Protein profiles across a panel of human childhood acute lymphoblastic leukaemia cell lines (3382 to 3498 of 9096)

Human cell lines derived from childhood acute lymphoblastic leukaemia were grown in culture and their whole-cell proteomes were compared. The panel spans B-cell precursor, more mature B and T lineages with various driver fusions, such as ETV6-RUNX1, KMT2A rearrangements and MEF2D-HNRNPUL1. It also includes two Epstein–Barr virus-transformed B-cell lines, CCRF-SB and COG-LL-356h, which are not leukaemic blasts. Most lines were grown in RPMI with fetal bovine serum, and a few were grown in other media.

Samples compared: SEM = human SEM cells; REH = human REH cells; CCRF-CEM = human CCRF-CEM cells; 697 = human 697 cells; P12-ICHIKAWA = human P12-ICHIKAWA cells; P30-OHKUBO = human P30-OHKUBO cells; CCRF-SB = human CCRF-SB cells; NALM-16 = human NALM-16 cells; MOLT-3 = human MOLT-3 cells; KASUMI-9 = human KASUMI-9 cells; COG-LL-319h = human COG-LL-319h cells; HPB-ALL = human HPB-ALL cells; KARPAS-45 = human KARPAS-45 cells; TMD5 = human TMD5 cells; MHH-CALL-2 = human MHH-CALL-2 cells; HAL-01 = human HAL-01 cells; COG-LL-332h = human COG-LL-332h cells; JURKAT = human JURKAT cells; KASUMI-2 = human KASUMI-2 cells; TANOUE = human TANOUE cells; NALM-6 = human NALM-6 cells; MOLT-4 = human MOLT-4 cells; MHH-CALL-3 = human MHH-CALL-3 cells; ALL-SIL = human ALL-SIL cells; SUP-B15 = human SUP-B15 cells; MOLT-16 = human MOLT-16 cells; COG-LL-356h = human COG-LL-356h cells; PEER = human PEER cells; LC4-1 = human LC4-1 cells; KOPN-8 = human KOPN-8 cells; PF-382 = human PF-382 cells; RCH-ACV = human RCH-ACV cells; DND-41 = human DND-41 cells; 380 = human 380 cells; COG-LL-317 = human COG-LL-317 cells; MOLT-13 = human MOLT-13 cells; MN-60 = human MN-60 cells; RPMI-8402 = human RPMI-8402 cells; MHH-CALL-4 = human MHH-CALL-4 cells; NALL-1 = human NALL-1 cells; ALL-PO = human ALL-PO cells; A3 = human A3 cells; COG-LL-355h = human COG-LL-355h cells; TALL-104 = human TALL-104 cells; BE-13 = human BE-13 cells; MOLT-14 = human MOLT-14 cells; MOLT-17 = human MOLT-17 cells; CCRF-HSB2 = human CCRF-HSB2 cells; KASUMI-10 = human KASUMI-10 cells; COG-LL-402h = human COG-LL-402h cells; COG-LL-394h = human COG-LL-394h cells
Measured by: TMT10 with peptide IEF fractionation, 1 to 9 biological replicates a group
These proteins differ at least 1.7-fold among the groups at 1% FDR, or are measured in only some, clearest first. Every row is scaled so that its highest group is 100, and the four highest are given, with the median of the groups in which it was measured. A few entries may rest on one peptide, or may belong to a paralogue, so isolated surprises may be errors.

ERO1-like protein alpha (ERO1A) [Q96HE7] — TALL-104 (100), PEER (88), BE-13 (87), ALL-SIL (71), median of 51 (39)
Cytoplasmic FMR1-interacting protein 2 (CYFIP2) [Q96F07] — TALL-104 (100), COG-LL-355h (87), COG-LL-394h (84), 380 (79), median of 51 (56)
Signal transducer and activator of transcription 6 (STAT6) [P42226] — COG-LL-356h (100), CCRF-SB (93), MN-60 (91), ALL-PO (89), median of 51 (56)
GATOR1 complex protein DEPDC5 (DEPDC5) [O75140] — COG-LL-402h (100), COG-LL-394h (96), MN-60 (90), ALL-PO (89), median of 51 (72)
MORF4 family associated protein 1 like 2 (MRFAP1L2) [B2RBV5] — JURKAT (100), HPB-ALL (76), DND-41 (76), CCRF-HSB2 (72), median of 51 (39)
Cysteine-rich DPF motif domain-containing protein 1 (CDPF1) [Q6NVV7] — MOLT-14 (100), HPB-ALL (89), MOLT-4 (88), TANOUE (76), median of 51 (57)
Protein mono-ADP-ribosyltransferase PARP8 (PARP8) [Q8N3A8] — TALL-104 (100), KASUMI-10 (97), CCRF-CEM (67), COG-LL-332h (57), median of 51 (40)
euchromatic histone lysine methyltransferase 2 (EHMT2) [ENSP00000364678.4] — MHH-CALL-3 (100), RCH-ACV (99), COG-LL-319h (96), NALL-1 (96), median of 51 (82)
Surfeit locus protein 2 (SURF2) [Q15527] — JURKAT (100), TANOUE (81), COG-LL-402h (78), HPB-ALL (75), median of 51 (49)
Protein mono-ADP-ribosyltransferase PARP14 (PARP14) [Q460N5] — TALL-104 (100), COG-LL-356h (98), 380 (90), HAL-01 (89), median of 51 (57)
Toll-like receptor 7 (TLR7) [Q9NYK1] — KASUMI-10 (100), ALL-PO (71), COG-LL-356h (62), CCRF-SB (54), median of 41 (10)
glutamine and serine rich 1 (QSER1) [ENSP00000496900.1] — 697 (100), REH (88), RCH-ACV (81), TANOUE (74), median of 51 (54)
Calcium-binding and coiled-coil domain-containing protein 2 (CALCOCO2) [Q13137] — COG-LL-355h (100), COG-LL-319h (97), KASUMI-10 (95), COG-LL-402h (89), median of 51 (51)
Interferon-induced GTP-binding protein Mx2 (MX2) [P20592] — COG-LL-356h (100), CCRF-SB (83), TANOUE (36), MN-60 (36), median of 51 (10)
Coiled-coil domain-containing protein 32 (CCDC32) [Q9BV29] — MOLT-16 (100), TANOUE (97), COG-LL-356h (93), KASUMI-10 (87), median of 51 (48)
Fermitin family homolog 3 (FERMT3) [Q86UX7] — TALL-104 (100), SEM (88), NALL-1 (82), ALL-PO (81), median of 51 (64)
Cerebellar degeneration-related protein 2 (CDR2) [Q01850] — HPB-ALL (100), KARPAS-45 (71), JURKAT (67), A3 (65), median of 51 (40)
Ubiquitin carboxyl-terminal hydrolase 12 (USP12) [O75317] — SEM (100), COG-LL-355h (90), TALL-104 (86), COG-LL-356h (71), median of 51 (52)
Myosin light chain kinase, smooth muscle (MYLK) [Q15746] — P30-OHKUBO (100), KASUMI-9 (87), HAL-01 (81), NALM-6 (74), median of 45 (30)
protein disulfide isomerase family A member 4 (PDIA4) [ENSP00000286091.5] — KASUMI-10 (100), TANOUE (88), CCRF-SB (78), TALL-104 (77), median of 51 (50)
heterogeneous nuclear ribonucleoprotein M (HNRNPM) [ENSP00000470932.1] — COG-LL-402h (100), COG-LL-319h (98), KASUMI-9 (90), KARPAS-45 (90), median of 51 (54)
G-protein coupled receptor 176 (GPR176) [Q14439] — MHH-CALL-3 (100), SUP-B15 (92), COG-LL-319h (89), KASUMI-2 (81), median of 36 (19)
SWI/SNF-related matrix-associated actin-dependent regulator of chromatin subfamily D member 3 (SMARCD3) [Q6STE5] — MOLT-14 (100), MOLT-17 (63), KARPAS-45 (50), A3 (47), median of 47 (11)
Kinesin-like protein KIF13B (KIF13B) [Q9NQT8] — ALL-SIL (100), LC4-1 (88), TMD5 (86), COG-LL-394h (86), median of 51 (69)
Tyrosine-protein kinase HCK (HCK) [P08631] — KASUMI-10 (100), REH (35), CCRF-SB (34), COG-LL-355h (25), median of 33 (8)
3-hydroxyisobutyrate dehydrogenase, mitochondrial (HIBADH) [P31937] — 697 (100), ALL-PO (90), COG-LL-355h (81), COG-LL-394h (70), median of 51 (41)
G protein pathway suppressor 2 (GPS2) [ENSP00000461624.2] — COG-LL-402h (100), KASUMI-9 (99), TMD5 (95), 697 (95), median of 51 (77)
Endoplasmic reticulum resident protein 29 (ERP29) [P30040] — KASUMI-10 (100), COG-LL-394h (100), KOPN-8 (84), 380 (83), median of 51 (58)
Proteasome subunit beta type-6 (PSMB6) [P28072] — JURKAT (100), DND-41 (94), A3 (93), TANOUE (92), median of 51 (67)
Delta-like protein 3 (DLL3) [Q9NYJ7] — COG-LL-402h (100), KASUMI-2 (83), KASUMI-9 (72), MN-60 (69), median of 50 (17)
MORF4 family-associated protein 1-like 1 (MRFAP1L1) [Q96HT8] — HPB-ALL (100), JURKAT (42), A3 (41), CCRF-HSB2 (40), median of 51 (21)
Septin-6 (SEPTIN6) [Q14141] — PEER (100), TALL-104 (93), ALL-SIL (88), MOLT-13 (87), median of 51 (63)
Mitochondrial outer membrane protein SLC25A46 (SLC25A46) [Q96AG3] — COG-LL-355h (100), COG-LL-394h (95), COG-LL-402h (91), TALL-104 (87), median of 51 (58)
dihydropyrimidinase like 2 (DPYSL2) [ENSP00000427985.2] — COG-LL-355h (100), MHH-CALL-4 (82), NALL-1 (68), COG-LL-394h (64), median of 51 (43)
EF-hand domain-containing protein D2 (EFHD2) [Q96C19] — CCRF-SB (100), KARPAS-45 (99), TALL-104 (97), NALL-1 (94), median of 51 (55)
DNA repair and recombination protein RAD54B (RAD54B) [Q9Y620] — MOLT-3 (100), A3 (93), RPMI-8402 (89), HPB-ALL (86), median of 51 (58)
KAT8 regulatory NSL complex subunit 1-like protein (KANSL1L) [A0AUZ9] — KASUMI-9 (100), TMD5 (98), MHH-CALL-3 (93), COG-LL-319h (80), median of 50 (45)
CDGSH iron-sulfur domain-containing protein 1 (CISD1) [Q9NZ45] — MN-60 (100), TANOUE (85), COG-LL-394h (82), ALL-PO (73), median of 51 (44)
cyclin dependent kinase inhibitor 2A (CDKN2A) [ENSP00000464202.1] — SEM (100), DND-41 (53), KASUMI-10 (52), KASUMI-2 (48), median of 51 (19)
GPI alpha-1,2-mannosyltransferase 3 (PIGB) [Q92521] — MHH-CALL-2 (100), CCRF-SB (65), LC4-1 (60), KASUMI-9 (57), median of 51 (42)
Methionine synthase reductase (MTRR) [Q9UBK8] — P12-ICHIKAWA (100), A3 (74), DND-41 (74), MOLT-14 (74), median of 51 (56)
Arf-GAP with dual PH domain-containing protein 1 (ADAP1) [O75689] — TALL-104 (100), KASUMI-10 (81), CCRF-SB (62), COG-LL-394h (57), median of 51 (16)
protein-glucosylgalactosylhydroxylysine glucosidase (PGGHG) [ENSP00000386297.1] — TALL-104 (100), ALL-SIL (93), CCRF-HSB2 (93), COG-LL-355h (70), median of 48 (37)
T-cell surface glycoprotein CD8 alpha chain (CD8A) [P01732] — COG-LL-317 (100), KARPAS-45 (90), TALL-104 (80), ALL-SIL (62), median of 45 (12)
Cleavage stimulation factor subunit 3 (CSTF3) [Q12996] — KARPAS-45 (100), PF-382 (52), COG-LL-332h (14), MN-60 (13), median of 27 (10)
DnaJ homolog subfamily C member 2 (DNAJC2) [Q99543] — MOLT-4 (100), TANOUE (97), A3 (89), JURKAT (86), median of 51 (62)
Mitochondrial potassium channel (CCDC51) [Q96ER9] — MN-60 (100), COG-LL-356h (77), PEER (77), KASUMI-10 (76), median of 51 (55)
T-cell activation inhibitor, mitochondrial (TCAIM) [Q8N3R3] — KASUMI-10 (100), MN-60 (84), 697 (65), TMD5 (63), median of 51 (47)
Peptidyl-prolyl cis-trans isomerase FKBP14 (FKBP14) [Q9NWM8] — TANOUE (100), PEER (65), ALL-PO (56), A3 (53), median of 50 (27)
transcription factor 12 (TCF12) [ENSP00000454102.1] — JURKAT (100), PF-382 (91), HPB-ALL (80), COG-LL-332h (60), median of 49 (39)
Transmembrane protein 59 (TMEM59) [Q9BXS4] — COG-LL-317 (100), KARPAS-45 (61), COG-LL-402h (40), COG-LL-332h (34), median of 51 (24)
Protein-L-isoaspartate O-methyltransferase domain-containing protein 2 (PCMTD2) [Q9NV79] — MOLT-3 (100), MOLT-14 (98), DND-41 (97), MHH-CALL-3 (92), median of 51 (59)
Xylosyl- and glucuronyltransferase LARGE1 (LARGE1) [O95461] — HAL-01 (100), 380 (98), COG-LL-356h (96), CCRF-SB (83), median of 44 (33)
ELMO domain-containing protein 2 (ELMOD2) [Q8IZ81] — COG-LL-355h (100), PEER (96), COG-LL-402h (84), BE-13 (83), median of 51 (62)
Glycerol kinase (GK) [P32189] — KASUMI-10 (100), COG-LL-394h (63), COG-LL-355h (54), KASUMI-2 (46), median of 51 (35)
Pleckstrin homology-like domain family B member 2 (PHLDB2) [Q86SQ0] — COG-LL-402h (100), COG-LL-319h (79), REH (61), MHH-CALL-3 (56), median of 42 (18)
Phosphoenolpyruvate carboxykinase [GTP], mitochondrial (PCK2) [Q16822] — KASUMI-10 (100), MHH-CALL-4 (88), COG-LL-356h (88), NALM-16 (85), median of 51 (51)
Zinc finger and SCAN domain-containing protein 25 (ZSCAN25) [Q6NSZ9] — MOLT-14 (100), P12-ICHIKAWA (93), PEER (88), ALL-SIL (86), median of 51 (58)
Zinc finger protein 701 (ZNF701) [Q9NV72] — MOLT-14 (100), P12-ICHIKAWA (77), MOLT-17 (77), DND-41 (71), median of 51 (51)
Transcription intermediary factor 1-alpha (TRIM24) [O15164] — COG-LL-332h (100), P12-ICHIKAWA (95), MOLT-4 (91), MOLT-3 (87), median of 51 (70)
Vesicle-associated membrane protein 4 (VAMP4) [O75379] — COG-LL-402h (100), MN-60 (91), 380 (83), KASUMI-2 (83), median of 51 (63)
Epidermal growth factor receptor kinase substrate 8-like protein 2 (EPS8L2) [Q9H6S3] — TANOUE (100), BE-13 (79), MN-60 (78), KOPN-8 (77), median of 51 (16)
A-kinase anchoring protein 8 like (AKAP8L) [ENSP00000477434.1] — PEER (100), COG-LL-355h (96), TMD5 (94), KASUMI-9 (93), median of 51 (47)
Guanylate-binding protein 7 (GBP7) [Q8N8V2] — SUP-B15 (100), NALM-6 (80), COG-LL-355h (50), MHH-CALL-4 (45), median of 31 (22)
Tubulin gamma-2 chain (TUBG2) [Q9NRH3] — TALL-104 (100), REH (86), DND-41 (75), TANOUE (67), median of 37 (20)
Gamma-glutamylcyclotransferase (GGCT) [O75223] — TANOUE (100), ALL-PO (97), PEER (94), MOLT-14 (89), median of 51 (63)
neurobeachin (NBEA) [ENSP00000369271.1] — BE-13 (100), KASUMI-2 (92), LC4-1 (78), COG-LL-355h (77), median of 51 (45)
Calreticulin (CALR) [P27797] — BE-13 (100), PEER (92), MOLT-13 (90), MOLT-16 (74), median of 51 (49)
NAD(P)H oxidoreductase RTN4IP1, mitochondrial (RTN4IP1) [Q8WWV3] — KOPN-8 (100), MHH-CALL-4 (92), COG-LL-355h (87), NALL-1 (87), median of 51 (59)
F-box-like/WD repeat-containing protein TBL1X (TBL1X) [O60907] — LC4-1 (100), NALM-6 (86), KASUMI-9 (82), COG-LL-394h (80), median of 51 (57)
Protein FRA10AC1 (FRA10AC1) [Q70Z53] — HPB-ALL (100), REH (81), BE-13 (80), PEER (77), median of 51 (54)
L-xylulose reductase (DCXR) [Q7Z4W1] — TALL-104 (100), COG-LL-394h (92), DND-41 (90), KOPN-8 (88), median of 51 (65)
Protein-glucosylgalactosylhydroxylysine glucosidase (PGGHG) [Q32M88] — TALL-104 (100), ALL-SIL (84), COG-LL-355h (68), CCRF-HSB2 (68), median of 51 (32)
Src homology 2 domain containing F (SHF) [ENSP00000453370.1] — CCRF-HSB2 (100), NALM-16 (93), LC4-1 (90), COG-LL-402h (89), median of 48 (52)
2-phosphoxylose phosphatase 1 (PXYLP1) [ENSP00000422558.1] — PEER (100), DND-41 (99), HPB-ALL (97), CCRF-CEM (92), median of 43 (32)
PH-interacting protein (PHIP) [Q8WWQ0] — HPB-ALL (100), DND-41 (89), COG-LL-394h (87), KOPN-8 (85), median of 51 (64)
Protein Hikeshi (HIKESHI) [Q53FT3] — DND-41 (100), JURKAT (88), A3 (87), P12-ICHIKAWA (87), median of 51 (67)
Protein bicaudal D homolog 2 (BICD2) [Q8TD16] — MN-60 (100), TANOUE (78), COG-LL-332h (75), MOLT-4 (66), median of 51 (51)
GRB2-associated-binding protein 3 (GAB3) [Q8WWW8] — DND-41 (100), NALL-1 (75), KASUMI-10 (71), MHH-CALL-3 (69), median of 51 (45)
E3 ubiquitin-protein ligase TRIM38 (TRIM38) [O00635] — MN-60 (100), MHH-CALL-4 (93), SUP-B15 (93), NALL-1 (90), median of 51 (67)
solute carrier family 2 member 8 (SLC2A8) [ENSP00000362450.1] — TANOUE (100), MHH-CALL-2 (62), NALM-16 (56), JURKAT (53), median of 28 (18)
RNA-binding protein 28 (RBM28) [Q9NW13] — TANOUE (100), ALL-PO (83), MOLT-4 (75), JURKAT (69), median of 51 (50)
NudC domain-containing protein 3 (NUDCD3) [Q8IVD9] — PEER (100), COG-LL-356h (95), CCRF-SB (85), 697 (85), median of 51 (65)
Protein FAM53B (FAM53B) [Q14153] — DND-41 (100), ALL-SIL (86), ALL-PO (82), COG-LL-402h (77), median of 51 (45)
Bridge-like lipid transfer protein family member 2 (BLTP2) [Q14667] — KASUMI-10 (100), ALL-PO (84), SEM (68), COG-LL-402h (65), median of 51 (56)
Clavesin-2 (CLVS2) [Q5SYC1] — P30-OHKUBO (100), KASUMI-9 (71), MHH-CALL-2 (51), DND-41 (25), median of 30 (7)
Cytoplasmic 60S subunit biogenesis factor ZNF622 (ZNF622) [Q969S3] — MN-60 (100), CCRF-SB (95), A3 (88), TANOUE (85), median of 51 (66)
Fibronectin type-III domain-containing protein 3A (FNDC3A) [Q9Y2H6] — ALL-SIL (100), DND-41 (92), P12-ICHIKAWA (86), KASUMI-9 (78), median of 51 (45)
programmed cell death 1 (PDCD1) [ENSP00000340808.3] — HPB-ALL (100), COG-LL-402h (81), MOLT-17 (33), CCRF-SB (29), median of 37 (15)
HLA class I histocompatibility antigen, alpha chain E (HLA-E) [P13747] — KOPN-8 (100), COG-LL-356h (95), TALL-104 (86), CCRF-SB (85), median of 51 (49)
Bifunctional 3'-5' exonuclease/ATP-dependent helicase WRN (WRN) [Q14191] — ALL-SIL (100), MOLT-3 (88), MOLT-14 (86), MOLT-16 (86), median of 51 (60)
paternally expressed 3 (PEG3) [ENSP00000496853.1] — HAL-01 (100), TMD5 (24), COG-LL-317 (18), COG-LL-356h (15), median of 21 (8)
Protein C-mannosyl-transferase DPY19L3 (DPY19L3) [Q6ZPD9] — ALL-PO (100), 697 (93), KASUMI-10 (91), ALL-SIL (87), median of 51 (61)
NHL repeat-containing protein 3 (NHLRC3) [Q5JS37] — TALL-104 (100), KASUMI-10 (87), COG-LL-355h (86), TMD5 (79), median of 51 (51)
Phosphatidylinositol 4-kinase alpha (PI4KA) [P42356] — TALL-104 (100), COG-LL-355h (95), 380 (84), COG-LL-317 (83), median of 51 (68)
Interleukin-21 receptor (IL21R) [Q9HBE5] — KASUMI-10 (100), COG-LL-356h (87), CCRF-SB (83), SEM (81), median of 50 (30)
KICSTOR complex protein kaptin (KPTN) [Q9Y664] — ALL-PO (100), HPB-ALL (78), MOLT-4 (74), MOLT-3 (74), median of 51 (53)
Double-stranded RNA-binding protein Staufen homolog 2 (STAU2) [Q9NUL3] — SUP-B15 (100), COG-LL-317 (92), MOLT-17 (91), CCRF-HSB2 (91), median of 51 (49)
Calcium-binding protein 39 (CAB39) [Q9Y376] — TALL-104 (100), CCRF-HSB2 (91), BE-13 (84), PEER (79), median of 51 (52)
Dual specificity protein phosphatase 9 (DUSP9) [Q99956] — 697 (100), COG-LL-317 (97), ALL-SIL (84), A3 (59), median of 42 (15)
Nischarin (NISCH) [Q9Y2I1] — JURKAT (100), 380 (95), LC4-1 (84), A3 (79), median of 51 (40)
Acyl-coenzyme A thioesterase THEM4 (THEM4) [Q5T1C6] — COG-LL-356h (100), CCRF-SB (87), MN-60 (85), KASUMI-2 (20), median of 32 (11)
Procollagen galactosyltransferase 1 (COLGALT1) [Q8NBJ5] — ALL-PO (100), 697 (91), KASUMI-2 (88), SEM (86), median of 51 (54)
Pleckstrin homology domain-containing family O member 2 (PLEKHO2) [Q8TD55] — TALL-104 (100), COG-LL-356h (80), CCRF-SB (72), MHH-CALL-2 (71), median of 51 (37)
Rap guanine nucleotide exchange factor 5 (RAPGEF5) [ENSP00000343656.6] — HPB-ALL (100), COG-LL-402h (65), ALL-PO (61), 697 (61), median of 51 (37)
cytohesin 1 (CYTH1) [ENSP00000467052.1] — CCRF-SB (100), KASUMI-2 (65), RPMI-8402 (39), MHH-CALL-2 (34), median of 31 (21)
Glucoside xylosyltransferase 2 (GXYLT2) [A0PJZ3] — ALL-SIL (100), PEER (87), KARPAS-45 (85), MOLT-3 (82), median of 47 (24)
Protein prenyltransferase alpha subunit repeat-containing protein 1 (PTAR1) [Q7Z6K3] — MHH-CALL-3 (100), TALL-104 (97), 697 (90), PF-382 (84), median of 51 (65)
NEDD4-binding protein 1 (N4BP1) [O75113] — TALL-104 (100), CCRF-SB (71), PF-382 (67), MOLT-13 (65), median of 51 (51)
Sp110 nuclear body protein (SP110) [Q9HB58] — COG-LL-356h (100), CCRF-SB (91), TALL-104 (85), MN-60 (60), median of 51 (43)
Metal-response element-binding transcription factor 2 (MTF2) [Q9Y483] — NALL-1 (100), COG-LL-394h (100), P12-ICHIKAWA (99), REH (96), median of 51 (78)
CREB-regulated transcription coactivator 1 (CRTC1) [Q6UUV9] — ALL-PO (100), SEM (86), NALL-1 (84), COG-LL-394h (70), median of 51 (49)
E3 ubiquitin-protein ligase RNF167 (RNF167) [Q9H6Y7] — COG-LL-317 (100), TALL-104 (88), COG-LL-394h (84), COG-LL-355h (80), median of 51 (47)
CCAAT/enhancer-binding protein zeta (CEBPZ) [Q03701] — TANOUE (100), MN-60 (88), MOLT-4 (80), 697 (80), median of 51 (61)
Protein EFR3 homolog B (EFR3B) [Q9Y2G0] — P30-OHKUBO (100), LC4-1 (92), TMD5 (79), MHH-CALL-2 (74), median of 51 (23)
Rab GDP dissociation inhibitor alpha (GDI1) [P31150] — TALL-104 (100), NALL-1 (93), COG-LL-394h (87), ALL-PO (83), median of 51 (54)
Zinc finger CCHC domain-containing protein 3 (ZCCHC3) [Q9NUD5] — COG-LL-402h (100), P12-ICHIKAWA (89), MOLT-14 (88), HPB-ALL (84), median of 51 (64)